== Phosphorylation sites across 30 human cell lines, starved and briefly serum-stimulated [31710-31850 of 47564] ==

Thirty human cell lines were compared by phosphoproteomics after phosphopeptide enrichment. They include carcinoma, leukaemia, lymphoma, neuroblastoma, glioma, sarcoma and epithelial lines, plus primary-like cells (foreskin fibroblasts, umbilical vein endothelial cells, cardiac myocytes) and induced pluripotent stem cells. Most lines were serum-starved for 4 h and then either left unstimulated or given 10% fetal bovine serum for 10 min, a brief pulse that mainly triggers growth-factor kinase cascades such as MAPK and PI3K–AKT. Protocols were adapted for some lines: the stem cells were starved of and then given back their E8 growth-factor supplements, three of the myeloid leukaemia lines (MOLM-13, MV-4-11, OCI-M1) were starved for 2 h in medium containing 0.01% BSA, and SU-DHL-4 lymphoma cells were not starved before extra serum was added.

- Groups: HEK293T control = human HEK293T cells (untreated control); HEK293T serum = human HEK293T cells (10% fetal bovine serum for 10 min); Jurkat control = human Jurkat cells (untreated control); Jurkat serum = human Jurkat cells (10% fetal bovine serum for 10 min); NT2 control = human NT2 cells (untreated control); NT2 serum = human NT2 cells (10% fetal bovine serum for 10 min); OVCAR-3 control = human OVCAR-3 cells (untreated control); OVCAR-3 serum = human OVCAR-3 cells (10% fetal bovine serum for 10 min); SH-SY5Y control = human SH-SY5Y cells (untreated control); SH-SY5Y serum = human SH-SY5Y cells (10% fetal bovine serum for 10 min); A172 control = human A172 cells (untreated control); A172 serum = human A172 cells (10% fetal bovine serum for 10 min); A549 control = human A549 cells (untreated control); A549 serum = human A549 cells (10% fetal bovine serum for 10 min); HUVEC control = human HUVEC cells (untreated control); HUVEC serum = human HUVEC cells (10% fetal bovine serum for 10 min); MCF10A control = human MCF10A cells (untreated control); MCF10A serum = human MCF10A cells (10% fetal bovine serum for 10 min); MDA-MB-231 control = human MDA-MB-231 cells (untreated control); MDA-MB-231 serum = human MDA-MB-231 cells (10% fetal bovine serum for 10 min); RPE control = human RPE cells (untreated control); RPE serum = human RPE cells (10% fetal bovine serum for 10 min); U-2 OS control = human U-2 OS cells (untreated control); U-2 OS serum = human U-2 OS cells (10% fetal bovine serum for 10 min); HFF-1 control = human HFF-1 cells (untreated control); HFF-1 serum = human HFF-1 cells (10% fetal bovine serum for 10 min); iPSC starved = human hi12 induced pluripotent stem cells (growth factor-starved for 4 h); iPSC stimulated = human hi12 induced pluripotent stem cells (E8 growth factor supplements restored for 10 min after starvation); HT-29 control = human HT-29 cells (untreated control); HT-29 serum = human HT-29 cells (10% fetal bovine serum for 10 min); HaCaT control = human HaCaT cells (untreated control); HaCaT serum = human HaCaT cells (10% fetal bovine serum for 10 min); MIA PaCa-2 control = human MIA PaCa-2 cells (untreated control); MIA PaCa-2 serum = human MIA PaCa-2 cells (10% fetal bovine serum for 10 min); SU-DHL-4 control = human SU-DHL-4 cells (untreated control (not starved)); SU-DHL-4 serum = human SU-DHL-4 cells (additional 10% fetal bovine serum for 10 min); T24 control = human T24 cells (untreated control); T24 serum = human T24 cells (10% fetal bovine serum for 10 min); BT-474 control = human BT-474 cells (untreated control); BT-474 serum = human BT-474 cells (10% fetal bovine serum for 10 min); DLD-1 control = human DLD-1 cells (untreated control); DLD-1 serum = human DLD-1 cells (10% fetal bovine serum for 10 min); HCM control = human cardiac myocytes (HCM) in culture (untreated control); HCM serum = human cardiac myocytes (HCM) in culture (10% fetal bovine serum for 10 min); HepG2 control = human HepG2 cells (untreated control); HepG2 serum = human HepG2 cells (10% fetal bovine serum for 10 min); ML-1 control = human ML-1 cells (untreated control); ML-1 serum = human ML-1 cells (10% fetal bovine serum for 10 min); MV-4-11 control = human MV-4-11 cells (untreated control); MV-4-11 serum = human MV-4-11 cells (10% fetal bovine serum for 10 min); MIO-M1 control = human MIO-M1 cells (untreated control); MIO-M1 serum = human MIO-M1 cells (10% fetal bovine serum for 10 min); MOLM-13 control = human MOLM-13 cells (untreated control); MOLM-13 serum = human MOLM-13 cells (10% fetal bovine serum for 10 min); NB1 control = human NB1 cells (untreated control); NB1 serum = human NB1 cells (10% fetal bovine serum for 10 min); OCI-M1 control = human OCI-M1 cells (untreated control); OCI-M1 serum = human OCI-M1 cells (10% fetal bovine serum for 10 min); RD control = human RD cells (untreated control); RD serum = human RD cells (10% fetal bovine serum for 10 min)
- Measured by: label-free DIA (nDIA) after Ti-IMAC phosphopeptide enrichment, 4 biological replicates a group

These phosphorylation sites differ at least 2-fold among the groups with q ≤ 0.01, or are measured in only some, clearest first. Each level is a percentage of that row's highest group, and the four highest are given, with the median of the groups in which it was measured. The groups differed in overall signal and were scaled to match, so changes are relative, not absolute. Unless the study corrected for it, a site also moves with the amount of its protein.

- Cullin-5 (CUL5 Y221) [Q93034] — HT-29 serum (100), HT-29 control (<1)
- Abl interactor 1 (ABI1 Y198) [Q8IZP0] — BT-474 serum (100), MCF10A serum (79), BT-474 control (78), HCM control (78), median of 22 (27)
- Protein AHNAK2 (AHNAK2 S2496) [Q8IVF2] — A172 serum (100), A172 control (82), MDA-MB-231 serum (3), MDA-MB-231 control (1)
- A-kinase anchor protein 5 (AKAP5 S151) [P24588] — NB1 serum (100), NB1 control (83), SH-SY5Y serum (58), U-2 OS serum (49), median of 8 (35)
- SRC kinase signaling inhibitor 1 (SRCIN1 T609) [Q9C0H9] — BT-474 serum (100), BT-474 control (78), HepG2 control (10), NB1 control (10), median of 6 (10)
- Inactive histone-lysine N-methyltransferase 2E (KMT2E T1147) [Q8IZD2] — Jurkat control (100), HT-29 serum (68), ML-1 control (60), Jurkat serum (54), median of 24 (19)
- Rho guanine nucleotide exchange factor TIAM2 (TIAM2 S986) [Q8IVF5] — U-2 OS serum (100), U-2 OS control (58), RD serum (30), iPSC stimulated (29), median of 8 (27)
- Phosphatidate phosphatase LPIN3 (LPIN3 S463) [Q9BQK8] — MCF10A control (100), T24 control (97), HaCaT serum (70), T24 serum (54), median of 14 (33)
- Target of Myb1 membrane trafficking protein (TOM1 S461) [O60784] — MIO-M1 control (100), MIO-M1 serum (<1)
- Roundabout homolog 4 (ROBO4 S656) [Q8WZ75] — HUVEC serum (100), HUVEC control (20), MDA-MB-231 serum (2), MDA-MB-231 control (<1)
- Rho family-interacting cell polarization regulator 1 (RIPOR1 T425) [Q6ZS17] — MIO-M1 control (100), RD serum (90), HUVEC control (76), RD control (58), median of 14 (18)
- C2 domain-containing protein 3 (C2CD3 S301) [Q4AC94] — A172 serum (100), Jurkat control (98), Jurkat serum (65), SU-DHL-4 control (27), median of 14 (17)
- Nuclear envelope pore membrane protein POM 121 (POM121 S714) [Q96HA1] — Jurkat control (100), Jurkat serum (98), iPSC starved (60), iPSC stimulated (38), median of 16 (29)
- Oxysterol-binding protein-related protein 3 (OSBPL3 S765) [Q9H4L5] — RD control (100), RD serum (85), DLD-1 control (44), ML-1 control (42), median of 14 (9)
- UDP-N-acetylglucosamine--peptide N-acetylglucosaminyltransferase 110 kDa subunit (OGT S903) [O15294] — MOLM-13 serum (100), SU-DHL-4 control (92), MOLM-13 control (60), MIO-M1 control (47), median of 10 (35)
- TRAF-type zinc finger domain-containing protein 1 (TRAFD1 S487) [O14545] — HaCaT serum (100), OVCAR-3 serum (64), T24 serum (52), MV-4-11 control (12), median of 14 (9)
- B-cell CLL/lymphoma 9 protein (BCL9 T32) [O00512] — MIA PaCa-2 control (100), SH-SY5Y control (55), RD serum (54), SH-SY5Y serum (52), median of 12 (26)
- CTD small phosphatase-like protein 2 (CTDSPL2 S51) [Q05D32] — RD control (100), OVCAR-3 control (85), RD serum (79), OVCAR-3 serum (65), median of 32 (21)
- Lebercilin (LCA5 S544) [Q86VQ0] — OCI-M1 serum (100), OCI-M1 control (97), HUVEC control (38), RPE serum (32), median of 16 (16)
- Disks large-associated protein 1 (DLGAP1 S431) [O14490] — iPSC stimulated (100), iPSC starved (65), HCM control (27), NT2 serum (24), median of 8 (15)
- Discoidin, CUB and LCCL domain-containing protein 1 (DCBLD1 Y621) [Q8N8Z6] — HUVEC serum (100), HUVEC control (100), A172 control (67), HepG2 serum (65), median of 16 (43)
- Trafficking protein particle complex subunit 14 (TRAPPC14 S495) [Q8WVR3] — SH-SY5Y control (100), SH-SY5Y serum (82), HaCaT serum (43), HaCaT control (36), median of 10 (11)
- Prelamin-A/C (LMNA S599) [P02545] — RPE control (100), RPE serum (<1)
- Uncharacterized protein KIAA1143 (KIAA1143 S115) [Q96AT1] — SH-SY5Y serum (100), NT2 control (80), iPSC stimulated (77), iPSC starved (76), median of 32 (28)
- E3 ubiquitin-protein ligase NEDD4 (NEDD4 S265) [P46934] — A549 serum (100), A549 control (75), A172 control (52), A172 serum (51), median of 12 (27)
- Nipped-B-like protein (NIPBL S350) [Q6KC79] — iPSC stimulated (100), MOLM-13 control (100), iPSC starved (97), SH-SY5Y control (94), median of 60 (58)
- Enhancer of polycomb homolog 2 (EPC2 T353) [Q52LR7] — HepG2 serum (100), NB1 serum (93), HepG2 control (85), NB1 control (68), median of 10 (27)
- NHS-like protein 2 (NHSL2 S293) [Q5HYW2] — HCM control (100), ML-1 control (57), ML-1 serum (48), HCM serum (39), median of 6 (39)
- Homeobox protein cut-like 1 (CUX1 S1312) [P39880] — SU-DHL-4 serum (100), SU-DHL-4 control (97), RD control (35), RD serum (32), median of 12 (16)
- N-terminal kinase-like protein (SCYL1 S559) [Q96KG9] — HCM serum (100), HFF-1 serum (95), BT-474 serum (74), BT-474 control (65), median of 58 (24)
- Plakophilin-4 (PKP4 Y372) [Q99569] — BT-474 control (100), MCF10A control (73), MCF10A serum (61), OVCAR-3 serum (21), median of 14 (13)
- Interferon-induced, double-stranded RNA-activated protein kinase (EIF2AK2 S171) [P19525] — MCF10A serum (100), DLD-1 control (100), RD control (84), DLD-1 serum (80), median of 18 (20)
- Mitochondrial fission regulator 1 (MTFR1 S290) [Q15390] — HEK293T control (100), HaCaT serum (89), MIA PaCa-2 control (82), HaCaT control (66), median of 14 (37)
- Cytoskeleton-associated protein 2 (CKAP2 Y599) [Q8WWK9] — HEK293T serum (100), T24 serum (82), HEK293T control (79), T24 control (74), median of 22 (46)
- Band 4.1-like protein 3 (EPB41L3 Y872) [Q9Y2J2] — U-2 OS control (100), MOLM-13 control (64), iPSC stimulated (51), iPSC starved (23), median of 14 (8)
- Leucine-rich repeat and calponin homology domain-containing protein 2 (LRCH2 S359) [Q5VUJ6] — RPE serum (100), HEK293T serum (83), RPE control (80), HFF-1 serum (73), median of 26 (43)
- Periplakin (PPL S667) [O60437] — MCF10A control (100), HaCaT control (90), MCF10A serum (56), HaCaT serum (54), median of 14 (24)
- Glycogen synthase kinase-3 alpha (GSK3A Y279) [P49840] — HT-29 serum (100), HT-29 control (92), HUVEC control (85), HFF-1 control (84), median of 60 (55)
- La-related protein 1B (LARP1B T454) [Q659C4] — ML-1 serum (100), ML-1 control (86), HepG2 control (72), HUVEC control (62), median of 44 (17)
- Coiled-coil domain-containing protein 88B (CCDC88B S1370) [A6NC98] — MV-4-11 control (100), MV-4-11 serum (70), MOLM-13 serum (31), MOLM-13 control (29), median of 8 (20)
- Neuroblast differentiation-associated protein AHNAK (AHNAK S5860) [Q09666] — MIO-M1 serum (100), HCM control (30), HCM serum (29), OVCAR-3 serum (2), median of 6 (2)
- Serine/arginine-rich splicing factor 10 (SRSF10 S23) [O75494] — SU-DHL-4 control (100), SU-DHL-4 serum (95), MIA PaCa-2 control (75), NT2 control (74), median of 42 (30)
- La-related protein 1 (LARP1 T68) [Q6PKG0] — MDA-MB-231 serum (100), iPSC starved (99), MDA-MB-231 control (87), HEK293T control (41), median of 6 (41)
- Protein kinase C zeta type (PRKCZ T410) [Q05513] — ML-1 control (100), ML-1 serum (84), DLD-1 control (35), BT-474 control (30), median of 18 (16)
- DNA-binding protein Ikaros (IKZF1 S364) [Q13422] — SU-DHL-4 control (100), SU-DHL-4 serum (92), Jurkat control (34), Jurkat serum (31), median of 10 (26)
- Protein PRRC2B (PRRC2B S288) [Q5JSZ5] — RD control (100), RD serum (89), BT-474 control (58), DLD-1 control (30), median of 28 (12)
- RNA-binding protein 39 (RBM39 T353) [Q14498] — SU-DHL-4 control (100), SU-DHL-4 serum (72), OCI-M1 serum (63), OCI-M1 control (35), median of 12 (15)
- ATP-dependent RNA helicase DHX15 (DHX15 T65) [O43143] — MV-4-11 control (100), MV-4-11 serum (56), T24 control (32), HaCaT serum (29), median of 24 (16)
- Transmembrane protein 201 (TMEM201 T457) [Q5SNT2] — MIO-M1 serum (100), MIO-M1 control (62), MOLM-13 control (42), MOLM-13 serum (39), median of 10 (22)
- Transcription elongation factor SPT5 (SUPT5H T806) [O00267] — SU-DHL-4 control (100), SU-DHL-4 serum (90), MOLM-13 control (61), MOLM-13 serum (59), median of 60 (27)
- GATOR2 complex protein WDR24 (WDR24 S594) [Q96S15] — iPSC stimulated (100), U-2 OS serum (96), U-2 OS control (91), MV-4-11 serum (89), median of 22 (29)
- Zinc finger protein 40 (HIVEP1 S667) [P15822] — A172 serum (100), T24 serum (79), MDA-MB-231 serum (76), DLD-1 control (68), median of 32 (24)
- Large ribosomal subunit protein eL13 (RPL13 S97) [P26373] — MOLM-13 serum (100), MV-4-11 serum (64), MOLM-13 control (58), MV-4-11 control (55), median of 16 (24)
- Protein transport protein Sec16A (SEC16A S125) [O15027] — HFF-1 serum (100), OCI-M1 control (79), HFF-1 control (5), OCI-M1 serum (<1)
- Rho GTPase-activating protein 11A (ARHGAP11A T567) [Q6P4F7] — MOLM-13 serum (100), MOLM-13 control (87), Jurkat serum (66), SH-SY5Y serum (62), median of 36 (27)
- Serine/arginine repetitive matrix protein 2 (SRRM2 T1434) [Q9UQ35] — SU-DHL-4 control (100), MIA PaCa-2 serum (96), SU-DHL-4 serum (95), MIA PaCa-2 control (94), median of 60 (54)
- Triple functional domain protein (TRIO S1723) [O75962] — A172 serum (100), HFF-1 serum (43), HFF-1 control (40), T24 serum (40), median of 46 (10)
- Inositol 1,4,5-trisphosphate receptor-interacting protein-like 2 (ITPRIPL2 S139) [Q3MIP1] — RD control (100), RD serum (96), HepG2 control (84), HepG2 serum (60), median of 22 (14)
- Zinc finger protein 275 (ZNF275 S76) [Q9NSD4] — Jurkat control (100), HT-29 serum (69), Jurkat serum (69), A172 serum (69), median of 28 (21)
- GPI-anchor transamidase component GPAA1 (GPAA1 S84) [O43292] — MOLM-13 serum (100), MOLM-13 control (95), MDA-MB-231 serum (11), OCI-M1 serum (11), median of 10 (9)
- Kinesin-like protein KIF24 (KIF24 S478) [Q5T7B8] — MDA-MB-231 control (100), U-2 OS control (99), BT-474 control (81), Jurkat control (74), median of 22 (50)
- Misshapen-like kinase 1 (MINK1 T627) [Q8N4C8] — BT-474 serum (100), BT-474 control (91), DLD-1 serum (79), iPSC stimulated (73), median of 28 (33)
- Splicing factor ESS-2 homolog (ESS2 S395) [Q96DF8] — HepG2 control (100), T24 control (91), HepG2 serum (90), HEK293T serum (81), median of 60 (52)
- Ubiquitin recognition factor in ER-associated degradation protein 1 (UFD1 S3) [Q92890] — HFF-1 serum (100), HFF-1 control (86), HUVEC control (19), MCF10A serum (15), median of 10 (7)
- Nucleolar transcription factor 1 (UBTF S273) [P17480] — MV-4-11 control (100), MV-4-11 serum (96), Jurkat control (77), Jurkat serum (70), median of 8 (52)
- Spectrin alpha chain, non-erythrocytic 1 (SPTAN1 S1479) [Q13813] — HUVEC serum (100), U-2 OS control (10), MCF10A control (7), DLD-1 control (5), median of 10 (5)
- Hormone-sensitive lipase (LIPE S929) [Q05469] — HT-29 serum (100), HT-29 control (78), SU-DHL-4 control (14), SU-DHL-4 serum (5), median of 8 (4)
- Tropomyosin alpha-3 chain (TPM3 T180) [P06753] — RPE serum (100), RPE control (92), U-2 OS serum (62), U-2 OS control (61), median of 12 (36)
- Polypeptide N-acetylgalactosaminyltransferase 2 (GALNT2 S67) [Q10471] — HFF-1 control (100), HCM control (71), HCM serum (63), HFF-1 serum (62), median of 10 (10)
- Sororin (CDCA5 S154) [Q96FF9] — T24 serum (100), U-2 OS serum (96), DLD-1 serum (90), BT-474 serum (87), median of 12 (18)
- X-ray repair cross-complementing protein 5 (XRCC5 S143) [P13010] — HepG2 control (100), HepG2 serum (97), SU-DHL-4 control (72), iPSC starved (43), median of 18 (19)
- Amyloid beta precursor protein binding family B member 1 (APBB1 S205) [O00213] — NB1 serum (100), HFF-1 serum (92), HUVEC serum (89), HUVEC control (87), median of 24 (40)
- Rho guanine nucleotide exchange factor 25 (ARHGEF25 S560) [Q86VW2] — SH-SY5Y serum (100), SH-SY5Y control (65), T24 serum (38), U-2 OS serum (37), median of 14 (10)
- Casein kinase I isoform gamma-1 (CSNK1G1 S29) [Q9HCP0] — ML-1 control (100), ML-1 serum (7), MV-4-11 serum (2), MV-4-11 control (<1)
- Adipogenesis regulatory factor (ADIRF T64) [Q15847] — HaCaT serum (100), HaCaT control (75), MCF10A serum (33), MCF10A control (22), median of 10 (4)
- Serine/threonine-protein kinase haspin (HASPIN T253) [Q8TF76] — SU-DHL-4 control (100), SU-DHL-4 serum (73), OCI-M1 control (29), MOLM-13 control (27), median of 24 (14)
- Sodium channel protein type 2 subunit alpha (SCN2A Y688) [Q99250] — HCM serum (100), HCM control (74), NB1 serum (65), NB1 control (32), median of 8 (10)
- Fibroblast growth factor receptor substrate 2 (FRS2 T499) [Q8WU20] — BT-474 serum (100), HaCaT serum (77), A549 serum (55), HT-29 serum (55), median of 22 (18)
- Host cell factor 1 (HCFC1 S1507) [P51610] — HT-29 serum (100), SH-SY5Y control (98), HT-29 control (97), iPSC starved (95), median of 60 (57)
- Very large A-kinase anchor protein (CRYBG3 S9) [Q68DQ2] — NB1 serum (100), HaCaT control (46), NB1 control (35), MIO-M1 serum (35), median of 16 (20)
- 1,4-alpha-glucan-branching enzyme (GBE1 Y14) [Q04446] — HFF-1 serum (100), MIA PaCa-2 serum (60), RPE serum (55), HCM serum (53), median of 20 (14)
- Microtubule-associated protein 1A (MAP1A S1812) [P78559] — MIO-M1 serum (100), A172 serum (64), HCM serum (61), ML-1 serum (49), median of 14 (40)
- EH domain-binding protein 1-like protein 1 (EHBP1L1 T301) [Q8N3D4] — T24 control (100), T24 serum (53), RD serum (2), RD control (2)
- CDK5 regulatory subunit-associated protein 2 (CDK5RAP2 S255) [Q96SN8] — OCI-M1 control (100), Jurkat serum (74), OCI-M1 serum (72), MOLM-13 control (63), median of 18 (9)
- Ecotropic viral integration site 5 protein homolog (EVI5 S113) [O60447] — RPE serum (100), HUVEC serum (85), RPE control (79), HFF-1 serum (40), median of 26 (19)
- Cytosolic endo-beta-N-acetylglucosaminidase (ENGASE T30) [Q8NFI3] — ML-1 serum (100), ML-1 control (65), MIA PaCa-2 control (37), MIA PaCa-2 serum (33), median of 16 (18)
- Plakophilin-4 (PKP4 S214) [Q99569] — HepG2 serum (100), iPSC stimulated (98), HepG2 control (93), iPSC starved (62), median of 10 (42)
- Protein AHNAK2 (AHNAK2 S4003) [Q8IVF2] — MCF10A serum (100), MCF10A control (27), HaCaT serum (23), RPE serum (13), median of 8 (8)
- Histone-lysine N-methyltransferase EHMT1 (EHMT1 S435) [Q9H9B1] — NT2 control (100), MV-4-11 serum (92), NB1 control (81), iPSC starved (76), median of 22 (55)
- Histone-lysine N-methyltransferase SETD5 (SETD5 S1131) [Q9C0A6] — NB1 serum (100), HepG2 serum (88), NB1 control (87), MCF10A control (76), median of 58 (30)
- Actin, cytoplasmic 1 (ACTB S300) [P60709] — MOLM-13 serum (100), MOLM-13 control (67), HCM control (34), iPSC stimulated (25), median of 14 (12)
- Protein Smaug homolog 1 (SAMD4A S649) [Q9UPU9] — T24 serum (100), A172 control (38), A172 serum (37), HT-29 control (7), median of 6 (7)
- Protein Red (IK T48) [Q13123] — ML-1 serum (100), ML-1 control (87), HepG2 control (43), HepG2 serum (42), median of 8 (42)
- Exportin-2 (CSE1L S931) [P55060] — MV-4-11 serum (100), MV-4-11 control (64), SU-DHL-4 control (7), SU-DHL-4 serum (6), median of 8 (4)
- Dapper homolog 3 (DACT3 S306) [Q96B18] — SH-SY5Y control (100), SH-SY5Y serum (87), HCM control (63), HCM serum (55), median of 12 (17)
- Nanos homolog 1 (NANOS1 S152) [Q8WY41] — DLD-1 serum (100), ML-1 serum (84), DLD-1 control (31), ML-1 control (22), median of 12 (15)
- Fatty acid synthase (FASN S58) [P49327] — HepG2 control (100), BT-474 control (98), HepG2 serum (96), BT-474 serum (82), median of 20 (22)
- Cysteine protease ATG4B (ATG4B Y8) [Q9Y4P1] — SU-DHL-4 serum (100), SU-DHL-4 control (94), MV-4-11 serum (83), MV-4-11 control (81), median of 8 (22)
- Transcription factor 20 (TCF20 T480) [Q9UGU0] — iPSC starved (100), iPSC stimulated (68), NB1 control (49), HaCaT control (25), median of 22 (12)
- Dihydrolipoyllysine-residue succinyltransferase component of 2-oxoglutarate dehydrogenase complex, mitochondrial (DLST S189) [P36957] — OVCAR-3 control (100), HUVEC control (85), OVCAR-3 serum (73), HepG2 control (54), median of 16 (22)
- G protein-regulated inducer of neurite outgrowth 1 (GPRIN1 S444) [Q7Z2K8] — NB1 control (100), NB1 serum (49), ML-1 control (10), ML-1 serum (4), median of 6 (4)
- Cingulin (CGN S168) [Q9P2M7] — iPSC stimulated (100), iPSC starved (80), U-2 OS serum (13), U-2 OS control (9), median of 8 (3)
- Zinc finger protein 589 (ZNF589 T12) [Q86UQ0] — BT-474 control (100), BT-474 serum (45), NT2 serum (4), NT2 control (<1)
- Adenylate cyclase type 9 (ADCY9 S691) [O60503] — HepG2 control (100), NB1 control (59), RD serum (27), HepG2 serum (26), median of 10 (12)
- Zinc finger and BTB domain-containing protein 41 (ZBTB41 S57) [Q5SVQ8] — NB1 serum (100), NB1 control (83), HaCaT control (38), MDA-MB-231 serum (34), median of 10 (22)
- Serine protease HTRA2, mitochondrial (HTRA2 Y216) [O43464] — MCF10A serum (100), MCF10A control (61), OCI-M1 control (46), MDA-MB-231 serum (38), median of 20 (9)
- Symplekin (SYMPK S1170) [Q92797] — NB1 serum (100), HEK293T serum (46), NB1 control (1), HEK293T control (<1)
- Thyroid hormone receptor-associated protein 3 (THRAP3 S698) [Q9Y2W1] — SU-DHL-4 control (100), SU-DHL-4 serum (91), HepG2 serum (88), HepG2 control (88), median of 60 (55)
- Signal transducer and activator of transcription 1-alpha/beta (STAT1 T598) [P42224] — OCI-M1 serum (100), OCI-M1 control (77), ML-1 serum (38), ML-1 control (38), median of 10 (9)
- Phosphofurin acidic cluster sorting protein 1 (PACS1 T319) [Q6VY07] — HFF-1 serum (100), ML-1 serum (79), HFF-1 control (65), HCM serum (60), median of 10 (46)
- 28S rRNA (cytosine(4447)-C(5))-methyltransferase (NOP2 T776) [P46087] — Jurkat control (100), Jurkat serum (91), OCI-M1 control (89), HEK293T control (77), median of 32 (24)
- Trinucleotide repeat-containing gene 6A protein (TNRC6A S1509) [Q8NDV7] — HFF-1 serum (100), HFF-1 control (98), A549 control (40), A549 serum (37), median of 18 (11)
- Formin-2 (FMN2 S317) [Q9NZ56] — HFF-1 serum (100), HFF-1 control (94), NB1 control (27), A172 control (25), median of 8 (24)
- Ribosomal protein S6 kinase alpha-2 (RPS6KA2 S360) [Q15349] — SH-SY5Y control (100), SH-SY5Y serum (67), iPSC stimulated (32), iPSC starved (9), median of 6 (9)
- Maternal embryonic leucine zipper kinase (MELK T409) [Q14680] — T24 control (100), OVCAR-3 control (81), OVCAR-3 serum (75), T24 serum (58), median of 20 (22)
- Multidrug resistance-associated protein 1 (ABCC1 S304) [P33527] — A549 control (100), A549 serum (92), ML-1 control (41), NB1 serum (26), median of 16 (10)
- Serine/arginine repetitive matrix protein 2 (SRRM2 S1994) [Q9UQ35] — SU-DHL-4 serum (100), SU-DHL-4 control (78), MIA PaCa-2 control (76), Jurkat control (68), median of 8 (66)
- Eukaryotic translation initiation factor 3 subunit E (EIF3E S203) [P60228] — MOLM-13 serum (100), MDA-MB-231 control (79), MOLM-13 control (79), ML-1 control (56), median of 28 (29)
- Inactive rhomboid protein 1 (RHBDF1 S60) [Q96CC6] — HT-29 serum (100), BT-474 serum (65), HT-29 control (60), BT-474 control (<1)
- Nucleosome-remodeling factor subunit BPTF (BPTF S2465) [Q12830] — HT-29 serum (100), SU-DHL-4 control (100), iPSC starved (98), HT-29 control (94), median of 60 (50)
- Protein bassoon (BSN S1520) [Q9UPA5] — NB1 serum (100), NB1 control (77), SH-SY5Y control (5), SH-SY5Y serum (4)
- Splicing factor 3B subunit 1 (SF3B1 S308) [O75533] — MCF10A control (100), MCF10A serum (79), SH-SY5Y serum (29), SH-SY5Y control (18), median of 10 (18)
- Protein AHNAK2 (AHNAK2 S5707) [Q8IVF2] — A172 serum (100), A172 control (93), RPE serum (90), A549 serum (80), median of 32 (43)
- Pumilio homolog 2 (PUM2 T175) [Q8TB72] — SH-SY5Y control (100), OVCAR-3 control (99), NT2 control (85), SU-DHL-4 serum (82), median of 14 (44)
- 26S proteasome non-ATPase regulatory subunit 2 (PSMD2 T24) [Q13200] — A172 control (100), A172 serum (93), MDA-MB-231 control (82), MDA-MB-231 serum (80), median of 16 (19)
- DNA helicase MCM9 (MCM9 T879) [Q9NXL9] — HEK293T control (100), HEK293T serum (99), SH-SY5Y control (7), SH-SY5Y serum (2)
- Splicing factor, proline- and glutamine-rich (SFPQ S521) [P23246] — U-2 OS serum (100), U-2 OS control (75), SU-DHL-4 serum (74), OCI-M1 serum (57), median of 8 (40)
- Arf-GAP with Rho-GAP domain, ANK repeat and PH domain-containing protein 3 (ARAP3 S298) [Q8WWN8] — HaCaT control (100), T24 control (49), HaCaT serum (46), NT2 control (43), median of 14 (24)
- Soluble lamin-associated protein of 75 kDa (FAM169A S298) [Q9Y6X4] — HepG2 serum (100), HepG2 control (91), iPSC starved (7), iPSC stimulated (1)
- SH3 and multiple ankyrin repeat domains protein 2 (SHANK2 S444) [Q9UPX8] — A549 control (100), BT-474 control (93), BT-474 serum (89), A549 serum (84), median of 8 (25)
- Low-density lipoprotein receptor-related protein 10 (LRP10 T583) [Q7Z4F1] — MDA-MB-231 serum (100), ML-1 control (87), MDA-MB-231 control (78), T24 control (39), median of 12 (17)
- Chromodomain-helicase-DNA-binding protein 3 (CHD3 S93) [Q12873] — SU-DHL-4 control (100), SU-DHL-4 serum (91), HaCaT control (35), HaCaT serum (23), median of 10 (19)
- Coatomer subunit gamma-2 (COPG2 S12) [Q9UBF2] — SH-SY5Y control (100), SH-SY5Y serum (72), DLD-1 control (27), DLD-1 serum (14), median of 6 (14)
- Insulin receptor substrate 1 (IRS1 S862) [P35568] — MDA-MB-231 serum (100), MIA PaCa-2 serum (29), RD serum (27), RD control (26), median of 14 (15)
- Protein deacetylase HDAC6 (HDAC6 S412) [Q9UBN7] — HepG2 serum (100), ML-1 control (80), NB1 control (72), MOLM-13 control (65), median of 28 (32)
- Microtubule-associated protein 2 (MAP2 S136) [P11137] — RD serum (100), RD control (58), ML-1 control (52), HUVEC serum (18), median of 10 (12)
- MARCKS-related protein (MARCKSL1 T61) [P49006] — iPSC stimulated (100), NT2 serum (55), OCI-M1 serum (55), OVCAR-3 serum (51), median of 16 (14)
- Interferon-induced 35 kDa protein (IFI35 S2) [P80217] — HCM serum (100), OCI-M1 serum (84), OCI-M1 control (77), A172 control (74), median of 26 (28)
- Rho guanine nucleotide exchange factor 1 (ARHGEF1 S761) [Q92888] — SU-DHL-4 control (100), SU-DHL-4 serum (91), MOLM-13 serum (79), MOLM-13 control (73), median of 8 (23)
- Histone-lysine N-methyltransferase NSD2 (NSD2 S408) [O96028] — Jurkat control (100), Jurkat serum (88), RD control (5), MOLM-13 control (5), median of 8 (5)
- Grainyhead-like protein 2 homolog (GRHL2 T211) [Q6ISB3] — BT-474 control (100), HaCaT control (89), BT-474 serum (78), HaCaT serum (68), median of 14 (55)